**Acylcarnitines in human glioblastoma stem-like cells after ACADM knockdown**

Human GSC 8-11 glioblastoma stem-like cells were transduced with lentivirus carrying one of two shRNAs against ACADM, or a scrambled control shRNA, and selected with puromycin. Acylcarnitines were then measured by targeted LC-MS/MS. ACADM encodes medium-chain acyl-CoA dehydrogenase (MCAD), which catalyses the first step of mitochondrial beta-oxidation for medium-chain fatty acids (about C4 to C12). Acylcarnitines are the form in which long-chain fatty acyl groups are carried into mitochondria, and their levels are a common readout of fatty acid oxidation status, though not a direct measure of flux.

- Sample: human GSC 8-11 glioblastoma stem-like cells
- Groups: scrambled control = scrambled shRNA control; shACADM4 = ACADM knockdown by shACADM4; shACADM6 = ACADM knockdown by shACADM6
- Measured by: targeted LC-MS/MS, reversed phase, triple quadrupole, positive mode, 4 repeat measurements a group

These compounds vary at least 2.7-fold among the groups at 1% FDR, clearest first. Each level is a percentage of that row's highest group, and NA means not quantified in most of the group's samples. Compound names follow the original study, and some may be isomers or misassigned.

CAR 20:2: scrambled control = 100, shACADM4 = 25, shACADM6 = 51; CAR 18:0: scrambled control = 100, shACADM4 = 26, shACADM6 = 46; CAR 20:1: scrambled control = 100, shACADM4 = 25, shACADM6 = 51; CAR 18:2;OH: scrambled control = 100, shACADM4 = 24, shACADM6 = 49; CAR 16:1: scrambled control = 100, shACADM4 = 29, shACADM6 = 57; CAR 20:0: scrambled control = 100, shACADM4 = 31, shACADM6 = 45; CAR 14:1: scrambled control = 100, shACADM4 = 33, shACADM6 = 62; CAR 18:3: scrambled control = 100, shACADM4 = 33, shACADM6 = 61; CAR 12:1: scrambled control = 100, shACADM4 = 37, shACADM6 = 65.

The acylcarnitines that differ most are long-chain species from C14 to C20, along with C12:1, and all are highest in the scrambled control. Both knockdowns have lower levels, and the shACADM4 line is consistently lower than the shACADM6 line. Each condition comes from a single cell pellet split into replicates, so culture-to-culture variation is not captured.